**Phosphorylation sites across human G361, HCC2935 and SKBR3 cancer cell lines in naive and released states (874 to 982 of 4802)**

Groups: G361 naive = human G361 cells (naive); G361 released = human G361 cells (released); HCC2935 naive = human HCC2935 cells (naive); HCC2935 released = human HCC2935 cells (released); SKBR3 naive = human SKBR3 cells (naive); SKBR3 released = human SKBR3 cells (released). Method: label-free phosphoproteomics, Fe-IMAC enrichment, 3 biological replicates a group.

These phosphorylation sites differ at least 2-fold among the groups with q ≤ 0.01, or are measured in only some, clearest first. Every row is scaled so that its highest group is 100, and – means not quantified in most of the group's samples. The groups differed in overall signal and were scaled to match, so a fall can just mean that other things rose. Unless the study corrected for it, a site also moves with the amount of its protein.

DOCK7 S1432 [Q96N67]  G361 naive = 81, G361 released = 78, HCC2935 naive = 17, HCC2935 released = 24, SKBR3 naive = 82, SKBR3 released = 100
CGN S137 [Q9P2M7]  G361 naive = 6, G361 released = 5, HCC2935 naive = 100, HCC2935 released = 76, SKBR3 naive = 40, SKBR3 released = 47
USP32 S1423 [Q8NFA0]  G361 naive = 100, G361 released = 83, HCC2935 naive = –, HCC2935 released = 81, SKBR3 naive = –, SKBR3 released = 10
MAP1B S1154 [P46821]  G361 naive = –, G361 released = 10, HCC2935 naive = 75, HCC2935 released = 100, SKBR3 naive = –, SKBR3 released = –
NEDD4L S487 [Q96PU5]  G361 naive = 54, G361 released = 100, HCC2935 naive = 4, HCC2935 released = 3, SKBR3 naive = –, SKBR3 released = –
SLC16A1 S467 [P53985]  G361 naive = 84, G361 released = 70, HCC2935 naive = 100, HCC2935 released = 94, SKBR3 naive = 16, SKBR3 released = 10
FNDC3B S208 [Q53EP0]  G361 naive = 37, G361 released = 36, HCC2935 naive = 59, HCC2935 released = 100, SKBR3 naive = 22, SKBR3 released = 22
KSR1 S406 [Q8IVT5]  G361 naive = 36, G361 released = 44, HCC2935 naive = 20, HCC2935 released = 23, SKBR3 naive = 100, SKBR3 released = 69
BCL2L11 S87 [O43521]  G361 naive = 20, G361 released = 16, HCC2935 naive = 18, HCC2935 released = 29, SKBR3 naive = 54, SKBR3 released = 100
RAB11FIP5 S176 [Q9BXF6]  G361 naive = 27, G361 released = 21, HCC2935 naive = 44, HCC2935 released = 100, SKBR3 naive = 8, SKBR3 released = 6
SPECC1L S868 [Q69YQ0]  G361 naive = 22, G361 released = 21, HCC2935 naive = 98, HCC2935 released = 100, SKBR3 naive = 54, SKBR3 released = 47
N4BP1 S288 [O75113]  G361 naive = 26, G361 released = 26, HCC2935 naive = 77, HCC2935 released = 100, SKBR3 naive = 21, SKBR3 released = 27
ZNF618 S429 [Q5T7W0]  G361 naive = 42, G361 released = 38, HCC2935 naive = 75, HCC2935 released = 100, SKBR3 naive = 28, SKBR3 released = 18
SCAP S851 [Q12770]  G361 naive = 100, G361 released = 87, HCC2935 naive = 20, HCC2935 released = 23, SKBR3 naive = 62, SKBR3 released = 51
AMOTL1 S241 [Q8IY63]  G361 naive = –, G361 released = 15, HCC2935 naive = 31, HCC2935 released = 29, SKBR3 naive = 75, SKBR3 released = 100
AJUBA S230 [Q96IF1]  G361 naive = –, G361 released = 17, HCC2935 naive = 94, HCC2935 released = 100, SKBR3 naive = 100, SKBR3 released = 76
PRKCA S226 [P17252]  G361 naive = 4, G361 released = 5, HCC2935 naive = 100, HCC2935 released = 70, SKBR3 naive = 41, SKBR3 released = 30
PRKAR1B S83 [P31321]  G361 naive = –, G361 released = 13, HCC2935 naive = 89, HCC2935 released = 100, SKBR3 naive = –, SKBR3 released = –
H3-4/H3C15/H3C1/… S58 [Q16695]  G361 naive = 58, G361 released = 57, HCC2935 naive = 100, HCC2935 released = 81, SKBR3 naive = 25, SKBR3 released = 19
CDK17 S9 [Q00537]  G361 naive = 100, G361 released = 69, HCC2935 naive = 11, HCC2935 released = 17, SKBR3 naive = 61, SKBR3 released = 71
MREG S213 [Q8N565]  G361 naive = 100, G361 released = 75, HCC2935 naive = 50, HCC2935 released = 50, SKBR3 naive = 18, SKBR3 released = 13
GSE1 T433 [Q14687]  G361 naive = 19, G361 released = –, HCC2935 naive = 100, HCC2935 released = 79, SKBR3 naive = 52, SKBR3 released = 52
LIMD1 S277 [Q9UGP4]  G361 naive = –, G361 released = –, HCC2935 naive = 15, HCC2935 released = 8, SKBR3 naive = 100, SKBR3 released = 83
BCAR1 S428 [P56945]  G361 naive = 13, G361 released = 13, HCC2935 naive = 82, HCC2935 released = 100, SKBR3 naive = 13, SKBR3 released = 21
MKI67 S357 [P46013]  G361 naive = 20, G361 released = 29, HCC2935 naive = 100, HCC2935 released = 69, SKBR3 naive = 63, SKBR3 released = 69
PDLIM2 S124 [Q96JY6]  G361 naive = –, G361 released = –, HCC2935 naive = 9, HCC2935 released = 20, SKBR3 naive = 81, SKBR3 released = 100
PACSIN3 S354 [Q9UKS6]  G361 naive = 60, G361 released = 100, HCC2935 naive = 86, HCC2935 released = 64, SKBR3 naive = 3, SKBR3 released = –
PCM1 S1730 [Q15154]  G361 naive = 21, G361 released = 15, HCC2935 naive = 97, HCC2935 released = 100, SKBR3 naive = 54, SKBR3 released = 57
PPP1R18 S125 [Q6NYC8]  G361 naive = 100, G361 released = 90, HCC2935 naive = 63, HCC2935 released = 58, SKBR3 naive = 14, SKBR3 released = 21
PLEKHA6 S808 [Q9Y2H5]  G361 naive = –, G361 released = –, HCC2935 naive = –, HCC2935 released = 14, SKBR3 naive = 100, SKBR3 released = 70
MPRIP S289 [Q6WCQ1]  G361 naive = 10, G361 released = 11, HCC2935 naive = 92, HCC2935 released = 100, SKBR3 naive = 29, SKBR3 released = 46
PLEKHO2 T311 [Q8TD55]  G361 naive = 69, G361 released = 100, HCC2935 naive = 29, HCC2935 released = 36, SKBR3 naive = 9, SKBR3 released = –
PRKAR2A S99 [P13861]  G361 naive = 48, G361 released = 39, HCC2935 naive = 14, HCC2935 released = 16, SKBR3 naive = 64, SKBR3 released = 100
REPS1 S143 [Q96D71]  G361 naive = 22, G361 released = 16, HCC2935 naive = 20, HCC2935 released = 16, SKBR3 naive = 64, SKBR3 released = 100
STK39 T354 [Q9UEW8]  G361 naive = 15, G361 released = 21, HCC2935 naive = 73, HCC2935 released = 100, SKBR3 naive = –, SKBR3 released = –
MYO9B S1115 [Q13459]  G361 naive = 100, G361 released = 93, HCC2935 naive = 17, HCC2935 released = 5, SKBR3 naive = 4, SKBR3 released = 13
SMARCC1 S328 and/or S330 [Q92922]  G361 naive = 94, G361 released = 100, HCC2935 naive = 22, HCC2935 released = 18, SKBR3 naive = 62, SKBR3 released = 81
PRRC2A S456 [P48634]  G361 naive = 22, G361 released = 19, HCC2935 naive = 17, HCC2935 released = –, SKBR3 naive = 53, SKBR3 released = 100
BYSL S98 [Q13895]  G361 naive = 91, G361 released = 100, HCC2935 naive = 16, HCC2935 released = 16, SKBR3 naive = 100, SKBR3 released = 100
RBL1 S640 [P28749]  G361 naive = 14, G361 released = –, HCC2935 naive = 76, HCC2935 released = 63, SKBR3 naive = 97, SKBR3 released = 100
ROBO1 S1055 [Q9Y6N7]  G361 naive = 100, G361 released = 97, HCC2935 naive = –, HCC2935 released = –, SKBR3 naive = 18, SKBR3 released = 16
AHNAK S135 [Q09666]  G361 naive = 21, G361 released = 19, HCC2935 naive = 56, HCC2935 released = 100, SKBR3 naive = 97, SKBR3 released = 63
SPAG9 T226 [O60271]  G361 naive = 22, G361 released = 22, HCC2935 naive = 100, HCC2935 released = 78, SKBR3 naive = 32, SKBR3 released = 37
FOXK1 S445 [P85037]  G361 naive = 100, G361 released = 90, HCC2935 naive = 27, HCC2935 released = 26, SKBR3 naive = 30, SKBR3 released = 31
CHD1 S1683 [O14646]  G361 naive = 100, G361 released = 100, HCC2935 naive = 33, HCC2935 released = 20, SKBR3 naive = 16, SKBR3 released = 23
RHPN2/RHPN2P1 T606 [Q8IUC4]  G361 naive = 15, G361 released = 20, HCC2935 naive = –, HCC2935 released = –, SKBR3 naive = 100, SKBR3 released = 75
TAB2 S524 [Q9NYJ8]  G361 naive = –, G361 released = 5, HCC2935 naive = –, HCC2935 released = –, SKBR3 naive = –, SKBR3 released = 100
MYO18A S2020 [Q92614]  G361 naive = 23, G361 released = 19, HCC2935 naive = 23, HCC2935 released = 13, SKBR3 naive = 100, SKBR3 released = 82
CRACDL S690 [Q6NV74]  G361 naive = –, G361 released = –, HCC2935 naive = 16, HCC2935 released = 31, SKBR3 naive = 100, SKBR3 released = 90
MICALL2 S294 [Q8IY33]  G361 naive = 14, G361 released = 11, HCC2935 naive = 100, HCC2935 released = 99, SKBR3 naive = 24, SKBR3 released = 28
AHNAK S3411 [Q09666]  G361 naive = 3, G361 released = –, HCC2935 naive = –, HCC2935 released = 77, SKBR3 naive = 100, SKBR3 released = 11
TASOR2 S444 [Q5VWN6]  G361 naive = 100, G361 released = 86, HCC2935 naive = 15, HCC2935 released = 17, SKBR3 naive = 48, SKBR3 released = 47
ANK3 S4342 [Q12955]  G361 naive = 13, G361 released = –, HCC2935 naive = 92, HCC2935 released = 85, SKBR3 naive = 79, SKBR3 released = 100
EPPK1 T1543 [P58107]  G361 naive = –, G361 released = –, HCC2935 naive = –, HCC2935 released = 6, SKBR3 naive = 92, SKBR3 released = 100
CHLSN S175 [Q9BRJ6]  G361 naive = 100, G361 released = 88, HCC2935 naive = 37, HCC2935 released = 36, SKBR3 naive = 23, SKBR3 released = 24
CARMIL1 S933 [Q5VZK9]  G361 naive = –, G361 released = 15, HCC2935 naive = 22, HCC2935 released = 26, SKBR3 naive = 100, SKBR3 released = 70
DLG5 S1000 [Q8TDM6]  G361 naive = 9, G361 released = 6, HCC2935 naive = 43, HCC2935 released = –, SKBR3 naive = 100, SKBR3 released = 60
MED14 S1136 [O60244]  G361 naive = 95, G361 released = 100, HCC2935 naive = –, HCC2935 released = –, SKBR3 naive = 15, SKBR3 released = 20
SH3D19 S65 [Q5HYK7]  G361 naive = 13, G361 released = 10, HCC2935 naive = 61, HCC2935 released = 100, SKBR3 naive = –, SKBR3 released = 10
PALM2AKAP2 S979 [Q9Y2D5]  G361 naive = –, G361 released = 47, HCC2935 naive = 100, HCC2935 released = 84, SKBR3 naive = 10, SKBR3 released = –
LRCH4 S432 [O75427]  G361 naive = 19, G361 released = –, HCC2935 naive = 6, HCC2935 released = –, SKBR3 naive = 30, SKBR3 released = 100
HEXIM2 T46 [Q96MH2]  G361 naive = 67, G361 released = 49, HCC2935 naive = 82, HCC2935 released = 100, SKBR3 naive = 23, SKBR3 released = 23
NIBAN1 S646 [Q9BZQ8]  G361 naive = 3, G361 released = –, HCC2935 naive = 100, HCC2935 released = –, SKBR3 naive = –, SKBR3 released = –
MINDY1 S441 [Q8N5J2]  G361 naive = 41, G361 released = 23, HCC2935 naive = 17, HCC2935 released = 21, SKBR3 naive = 100, SKBR3 released = 78
R3HCC1 S236 [Q9Y3T6]  G361 naive = 17, G361 released = –, HCC2935 naive = 44, HCC2935 released = 43, SKBR3 naive = 100, SKBR3 released = 70
SUN2 S38 [Q9UH99]  G361 naive = 100, G361 released = 79, HCC2935 naive = 45, HCC2935 released = 33, SKBR3 naive = 20, SKBR3 released = 19
NOC2L S49 [Q9Y3T9]  G361 naive = 100, G361 released = 90, HCC2935 naive = 27, HCC2935 released = 24, SKBR3 naive = 60, SKBR3 released = 63
BAZ1B S1342 [Q9UIG0]  G361 naive = 52, G361 released = 46, HCC2935 naive = 21, HCC2935 released = 15, SKBR3 naive = 81, SKBR3 released = 100
LIN54 S314 [Q6MZP7]  G361 naive = 21, G361 released = 20, HCC2935 naive = 34, HCC2935 released = 44, SKBR3 naive = 100, SKBR3 released = 97
RRAS2 S186 [P62070]  G361 naive = 20, G361 released = 16, HCC2935 naive = 72, HCC2935 released = 100, SKBR3 naive = 26, SKBR3 released = 30
TACC3 S71 [Q9Y6A5]  G361 naive = –, G361 released = 12, HCC2935 naive = 100, HCC2935 released = 72, SKBR3 naive = –, SKBR3 released = 48
NRDC S86 [O43847]  G361 naive = 12, G361 released = 13, HCC2935 naive = 24, HCC2935 released = 29, SKBR3 naive = 91, SKBR3 released = 100
SCAF1 S874 [Q9H7N4]  G361 naive = 100, G361 released = 78, HCC2935 naive = 4, HCC2935 released = 41, SKBR3 naive = 53, SKBR3 released = 37
AHNAK S511 [Q09666]  G361 naive = 19, G361 released = 17, HCC2935 naive = 68, HCC2935 released = 62, SKBR3 naive = 100, SKBR3 released = 64
PLEC S4622 [Q15149]  G361 naive = 5, G361 released = 6, HCC2935 naive = 100, HCC2935 released = 42, SKBR3 naive = 14, SKBR3 released = 24
PPFIBP2 S329 [Q8ND30]  G361 naive = 21, G361 released = 17, HCC2935 naive = 64, HCC2935 released = 96, SKBR3 naive = 95, SKBR3 released = 100
CTNNA1/CTNNA2 S652 [P35221]  G361 naive = 4, G361 released = 5, HCC2935 naive = 63, HCC2935 released = 100, SKBR3 naive = 33, SKBR3 released = 24
MEF2D S180 [Q14814]  G361 naive = 100, G361 released = 93, HCC2935 naive = 20, HCC2935 released = 19, SKBR3 naive = 45, SKBR3 released = 57
SPIRE1 T509 [Q08AE8]  G361 naive = 84, G361 released = 100, HCC2935 naive = 10, HCC2935 released = –, SKBR3 naive = 14, SKBR3 released = 25
ARHGEF12 S22 [Q9NZN5]  G361 naive = 19, G361 released = 16, HCC2935 naive = 37, HCC2935 released = 43, SKBR3 naive = 90, SKBR3 released = 100
PPFIA3 S1164 [O75145]  G361 naive = 85, G361 released = 100, HCC2935 naive = 25, HCC2935 released = 18, SKBR3 naive = 68, SKBR3 released = 57
TNFAIP3 S575 [P21580]  G361 naive = 100, G361 released = 83, HCC2935 naive = 8, HCC2935 released = 7, SKBR3 naive = –, SKBR3 released = –
SAV1 S94 [Q9H4B6]  G361 naive = 23, G361 released = 18, HCC2935 naive = 84, HCC2935 released = 100, SKBR3 naive = 51, SKBR3 released = 45
SYNRG S1075 [Q9UMZ2]  G361 naive = 53, G361 released = 52, HCC2935 naive = 91, HCC2935 released = 100, SKBR3 naive = 15, SKBR3 released = 23
MVP S445 [Q14764]  G361 naive = –, G361 released = –, HCC2935 naive = 80, HCC2935 released = 100, SKBR3 naive = 16, SKBR3 released = 20
ATF2 T71 [P15336]  G361 naive = 62, G361 released = 37, HCC2935 naive = 100, HCC2935 released = 79, SKBR3 naive = 15, SKBR3 released = 18
AFDN S216 [P55196]  G361 naive = 12, G361 released = 11, HCC2935 naive = 60, HCC2935 released = 48, SKBR3 naive = –, SKBR3 released = 100
TACC2 S2256 [O95359]  G361 naive = –, G361 released = –, HCC2935 naive = –, HCC2935 released = 8, SKBR3 naive = 100, SKBR3 released = 43
TPD52L2 S96 [O43399]  G361 naive = 21, G361 released = 19, HCC2935 naive = 45, HCC2935 released = 57, SKBR3 naive = 100, SKBR3 released = 95
MCM2 S13 [P49736]  G361 naive = 40, G361 released = 38, HCC2935 naive = 96, HCC2935 released = 100, SKBR3 naive = 24, SKBR3 released = 29
ECT2 T359 [Q9H8V3]  G361 naive = 17, G361 released = 17, HCC2935 naive = 42, HCC2935 released = 36, SKBR3 naive = 73, SKBR3 released = 100
PPHLN1 S172 [Q8NEY8]  G361 naive = 100, G361 released = 90, HCC2935 naive = 22, HCC2935 released = 18, SKBR3 naive = 30, SKBR3 released = 29
KLC4 S460 [Q9NSK0]  G361 naive = 25, G361 released = 17, HCC2935 naive = 100, HCC2935 released = 97, SKBR3 naive = 24, SKBR3 released = 26
IQSEC1 S512 [Q6DN90]  G361 naive = 47, G361 released = 51, HCC2935 naive = 22, HCC2935 released = 27, SKBR3 naive = 100, SKBR3 released = 79
RHBDF1 S51 [Q96CC6]  G361 naive = 9, G361 released = –, HCC2935 naive = 23, HCC2935 released = –, SKBR3 naive = 100, SKBR3 released = 79
ZC2HC1A S292 [Q96GY0]  G361 naive = 21, G361 released = 18, HCC2935 naive = 19, HCC2935 released = 25, SKBR3 naive = –, SKBR3 released = 100
PALM S116 [O75781]  G361 naive = 100, G361 released = 50, HCC2935 naive = 7, HCC2935 released = 16, SKBR3 naive = –, SKBR3 released = –
BICD2 S823 [Q8TD16]  G361 naive = 100, G361 released = 97, HCC2935 naive = 20, HCC2935 released = –, SKBR3 naive = 21, SKBR3 released = 29
PGM2L1 S175 [Q6PCE3]  G361 naive = 28, G361 released = 17, HCC2935 naive = 100, HCC2935 released = 100, SKBR3 naive = 19, SKBR3 released = 32
AFDN S1779 [P55196]  G361 naive = 21, G361 released = 24, HCC2935 naive = 100, HCC2935 released = –, SKBR3 naive = 89, SKBR3 released = 94
MAP1B S1501 [P46821]  G361 naive = 31, G361 released = 15, HCC2935 naive = 100, HCC2935 released = 53, SKBR3 naive = 5, SKBR3 released = 33
WDR13 S116 [Q9H1Z4]  G361 naive = 21, G361 released = 19, HCC2935 naive = 30, HCC2935 released = 100, SKBR3 naive = 12, SKBR3 released = 7
CARHSP1 S41 [Q9Y2V2]  G361 naive = 25, G361 released = 23, HCC2935 naive = 76, HCC2935 released = 100, SKBR3 naive = 30, SKBR3 released = 30
MTCL1 S776 [Q9Y4B5]  G361 naive = 97, G361 released = 100, HCC2935 naive = 71, HCC2935 released = 97, SKBR3 naive = 19, SKBR3 released = 30
AHNAK S41 [Q09666]  G361 naive = 17, G361 released = 13, HCC2935 naive = 66, HCC2935 released = 66, SKBR3 naive = 100, SKBR3 released = –
USP4 S244 [Q13107]  G361 naive = 85, G361 released = 100, HCC2935 naive = 18, HCC2935 released = 21, SKBR3 naive = 45, SKBR3 released = 30
BAIAP2L1 T276 [Q9UHR4]  G361 naive = 13, G361 released = 17, HCC2935 naive = 88, HCC2935 released = 100, SKBR3 naive = 95, SKBR3 released = 68
ZYX S308 [Q15942]  G361 naive = 19, G361 released = 19, HCC2935 naive = 50, HCC2935 released = –, SKBR3 naive = 100, SKBR3 released = 97
BRD3 S263 [Q15059]  G361 naive = 100, G361 released = 83, HCC2935 naive = 54, HCC2935 released = 60, SKBR3 naive = 32, SKBR3 released = 24